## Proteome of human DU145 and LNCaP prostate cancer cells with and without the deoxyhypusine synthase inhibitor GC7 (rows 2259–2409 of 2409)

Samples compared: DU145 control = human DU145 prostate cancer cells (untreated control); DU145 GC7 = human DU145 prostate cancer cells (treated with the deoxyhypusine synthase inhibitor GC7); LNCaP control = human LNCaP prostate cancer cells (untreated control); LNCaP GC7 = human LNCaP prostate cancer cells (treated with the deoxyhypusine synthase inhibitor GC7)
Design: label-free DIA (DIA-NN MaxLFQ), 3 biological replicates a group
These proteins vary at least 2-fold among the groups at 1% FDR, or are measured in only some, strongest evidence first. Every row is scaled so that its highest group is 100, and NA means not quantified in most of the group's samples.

Gene	Name	DU145 control	DU145 GC7	LNCaP control	LNCaP GC7
THBS1	Thrombospondin-1	100	96	59	49
TOPBP1	DNA topoisomerase 2-binding protein 1	49	54	100	88
TRAK2	Trafficking kinesin-binding protein 2	NA	100	50	49
KNSTRN	Small kinetochore-associated protein	100	49	59	56
LGALS1	Galectin-1	83	100	NA	NA
GDF15	Growth/differentiation factor 15	NA	NA	60	100
KDELR3	ER lumen protein-retaining receptor 3	100	73	NA	NA
TPBG	Trophoblast glycoprotein	68	100	NA	NA
PPP1R18	Phostensin	86	100	NA	NA
PLIN2	Perilipin-2	71	100	NA	NA
TNC	Tenascin	57	100	NA	NA
UPP1	Uridine phosphorylase 1	75	100	NA	NA
ICAM1	Intercellular adhesion molecule 1	89	100	NA	NA
BCAT1	Branched-chain-amino-acid aminotransferase, cytosolic	66	100	NA	NA
HID1	Protein HID1	NA	NA	100	88
CLDN1	Claudin-1	72	100	NA	NA
CRABP2	Cellular retinoic acid-binding protein 2	100	75	NA	NA
TAPBP	Tapasin	88	100	NA	NA
NT5E	5'-nucleotidase	75	100	NA	NA
FMNL1	Formin-like protein 1	78	100	NA	NA
LAMB3	Laminin subunit beta-3	79	100	NA	NA
HMGCS2	Hydroxymethylglutaryl-CoA synthase, mitochondrial	NA	NA	100	71
SPTBN1	Spectrin beta chain, non-erythrocytic 1	90	100	NA	NA
NLRP7/NLRP2	NACHT, LRR and PYD domains-containing protein 7	NA	NA	100	78
LAMC2	Laminin subunit gamma-2	75	100	NA	NA
RNASET2	Ribonuclease T2	NA	NA	92	100
S100A13	Protein S100-A13	100	78	NA	NA
S100A6	Protein S100-A6	93	100	NA	NA
SLC16A3	Monocarboxylate transporter 4	81	100	NA	NA
TMEM45B	Transmembrane protein 45B	NA	NA	76	100
SULT1A1	Sulfotransferase 1A1	NA	NA	92	100
AKAP12	A-kinase anchor protein 12	81	100	NA	NA
HSD17B8	(3R)-3-hydroxyacyl-CoA dehydrogenase	NA	NA	100	82
PLOD2	Procollagen-lysine,2-oxoglutarate 5-dioxygenase 2	100	82	NA	NA
CALB2	Calretinin	83	100	NA	NA
KRT7	Keratin, type II cytoskeletal 7	84	100	NA	NA
DAPK3	Death-associated protein kinase 3	93	100	NA	NA
TGM2	Protein-glutamine gamma-glutamyltransferase 2	82	100	NA	NA
AIFM2	Ferroptosis suppressor protein 1	88	100	NA	NA
TAGLN	Transgelin	100	73	NA	NA
PROCR	Endothelial protein C receptor	100	82	NA	NA
NMES1	Normal mucosa of esophagus-specific gene 1 protein	100	77	NA	NA
IGF2BP2	Insulin-like growth factor 2 mRNA-binding protein 2	84	100	NA	NA
CD44	CD44 antigen	85	100	NA	NA
RIOX1	Ribosomal oxygenase 1	81	100	NA	NA
MB	Myoglobin	NA	NA	81	100
EHD2	EH domain-containing protein 2	100	85	NA	NA
GLYATL1	Glycine N-acyltransferase-like protein 1	NA	NA	100	84
ST3GAL1	CMP-N-acetylneuraminate-beta-galactosamide-alpha-2,3-sialyltransferase 1	NA	NA	84	100
EMP3	Epithelial membrane protein 3	72	100	NA	NA
PLP2	Proteolipid protein 2	100	95	NA	NA
SCRN1	Secernin-1	88	100	NA	NA
ERAP2	Endoplasmic reticulum aminopeptidase 2	86	100	NA	NA
CNN3	Calponin-3	100	85	NA	NA
SLFN11	Schlafen family member 11	100	85	NA	NA
FABP5	Fatty acid-binding protein 5	77	100	NA	NA
DCBLD2	Discoidin, CUB and LCCL domain-containing protein 2	100	76	NA	NA
ANXA1	Annexin A1	87	100	NA	NA
FLNC	Filamin-C	87	100	NA	NA
PPFIA2	Liprin-alpha-2	NA	NA	100	84
PSMB9	Proteasome subunit beta type-9	84	100	NA	NA
APOBEC3C	DNA dC->dU-editing enzyme APOBEC-3C	100	84	NA	NA
SLFN13/SLFN11	Schlafen family member 13	100	87	NA	NA
AKR1B1	Aldo-keto reductase family 1 member B1	88	100	NA	NA
GPRC5A	Retinoic acid-induced protein 3	89	100	NA	NA
CLPTM1	Putative lipid scramblase CLPTM1	100	86	NA	NA
SLC6A6	Sodium- and chloride-dependent taurine transporter	86	100	NA	NA
CAVIN3	Caveolae-associated protein 3	89	100	NA	NA
AXL	Tyrosine-protein kinase receptor UFO	89	100	NA	NA
ANK3	Ankyrin-3	NA	NA	100	93
NLRP2	NACHT, LRR and PYD domains-containing protein 2	NA	NA	100	85
L3HYPDH	Trans-3-hydroxy-L-proline dehydratase	90	100	NA	NA
SYNPO	Synaptopodin	87	100	NA	NA
MSH2	DNA mismatch repair protein Msh2	100	89	NA	NA
MMP14	Matrix metalloproteinase-14	100	88	NA	NA
SERINC5	Serine incorporator 5	NA	NA	87	100
SPON2	Spondin-2	NA	NA	100	90
HOGA1	4-hydroxy-2-oxoglutarate aldolase, mitochondrial	NA	NA	97	100
UCHL1	Ubiquitin carboxyl-terminal hydrolase isozyme L1	91	100	NA	NA
UBE2L6	Ubiquitin/ISG15-conjugating enzyme E2 L6	83	100	NA	NA
DPY19L1	Protein C-mannosyl-transferase DPY19L1	88	100	NA	NA
SMARCA4	SWI/SNF-related matrix-associated actin-dependent regulator of chromatin subfamily A member 4	NA	NA	100	90
SCRN2	Secernin-2	91	100	NA	NA
NNT	NAD(P) transhydrogenase, mitochondrial	100	91	NA	NA
SERPINH1	Serpin H1	91	100	NA	NA
AADAT	Kynurenine/alpha-aminoadipate aminotransferase, mitochondrial	NA	NA	100	91
BIN3	Bridging integrator 3	88	100	NA	NA
PLAU	Urokinase-type plasminogen activator	92	100	NA	NA
MAP2	Microtubule-associated protein 2	NA	NA	100	97
SELENOH	Selenoprotein H	NA	NA	91	100
DNMBP	Dynamin-binding protein	92	100	NA	NA
AR	Androgen receptor	NA	NA	100	91
PADI2	Protein-arginine deiminase type-2	92	100	NA	NA
MME	Neprilysin	NA	NA	100	89
PSMB8	Proteasome subunit beta type-8	93	100	NA	NA
TMT1A	Thiol S-methyltransferase TMT1A	NA	NA	90	100
SERPINB1	Leukocyte elastase inhibitor	93	100	NA	NA
UGT2B15	UDP-glucuronosyltransferase 2B15	NA	NA	100	93
SLC25A16	Solute carrier family 25 member 16	NA	NA	94	100
MAOB	Amine oxidase [flavin-containing] B	NA	NA	100	99
PRUNE2	Protein prune homolog 2	NA	NA	100	91
CBR4	3-oxoacyl-[acyl-carrier-protein] reductase	NA	NA	100	94
CRIP1	Cysteine-rich protein 1	100	91	NA	NA
NES	Nestin	93	100	NA	NA
GPX1	Glutathione peroxidase 1	NA	NA	93	100
GALM	Galactose mutarotase	93	100	NA	NA
TACSTD2	Tumor-associated calcium signal transducer 2	100	94	NA	NA
CAVIN2	Caveolae-associated protein 2	100	92	NA	NA
CAVIN1	Caveolae-associated protein 1	100	95	NA	NA
SELENBP1	Methanethiol oxidase	NA	NA	95	100
CAV2	Caveolin-2	94	100	NA	NA
MISP	Mitotic interactor and substrate of PLK1	100	95	NA	NA
BAX	Apoptosis regulator BAX	NA	NA	100	94
GSTP1	Glutathione S-transferase P	96	100	NA	NA
ACY1	Aminoacylase-1	NA	NA	95	100
ABAT	4-aminobutyrate aminotransferase, mitochondrial	NA	NA	96	100
IL18	Interleukin-18	100	94	NA	NA
PRTFDC1	Phosphoribosyltransferase domain-containing protein 1	100	94	NA	NA
GSDMD	Gasdermin-D	96	100	NA	NA
NFIX	Nuclear factor 1 X-type	NA	NA	95	100
RIN1	Ras and Rab interactor 1	95	100	NA	NA
KLK3	Prostate-specific antigen	NA	NA	95	100
HOXB13	Homeobox protein Hox-B13	NA	NA	96	100
TUSC3	Dolichyl-diphosphooligosaccharide--protein glycosyltransferase subunit TUSC3	100	96	NA	NA
EDIL3	EGF-like repeat and discoidin I-like domain-containing protein 3	100	97	NA	NA
FHL2	Four and a half LIM domains protein 2	97	100	NA	NA
RAB25	Ras-related protein Rab-25	NA	NA	97	100
ALDH7A1	Alpha-aminoadipic semialdehyde dehydrogenase	97	100	NA	NA
CAPG	Macrophage-capping protein	97	100	NA	NA
HTATIP2	Protein HTATIP2	97	100	NA	NA
S100A16	Protein S100-A16	97	100	NA	NA
ARHGAP6	Rho GTPase-activating protein 6	NA	NA	100	97
LGALS3	Galectin-3	98	100	NA	NA
CAV1	Caveolin-1	98	100	NA	NA
AP1M2	AP-1 complex subunit mu-2	NA	NA	100	100
GSTM1	Glutathione S-transferase Mu 1	100	98	NA	NA
FBLIM1	Filamin-binding LIM protein 1	100	98	NA	NA
EPDR1	Mammalian ependymin-related protein 1	100	98	NA	NA
UGT2B17/UGT2B15	UDP-glucuronosyltransferase 2B17	NA	NA	100	98
NDRG2	Protein NDRG2	NA	NA	100	98
CA2	Carbonic anhydrase 2	98	100	NA	NA
PRKD1	Serine/threonine-protein kinase D1	NA	NA	99	100
FOLH1	Glutamate carboxypeptidase 2	NA	NA	100	98
CDA	Cytidine deaminase	99	100	NA	NA
AFAP1	Actin filament-associated protein 1	99	100	NA	NA
S100A10	Protein S100-A10	100	99	NA	NA
CCN1	CCN family member 1	100	99	NA	NA
NCAM2	Neural cell adhesion molecule 2	NA	NA	100	99
RAB34	Ras-related protein Rab-34	100	99	NA	NA
PALM2AKAP2	PALM2-AKAP2 fusion protein	100	100	NA	NA
GPC1	Glypican-1	100	100	NA	NA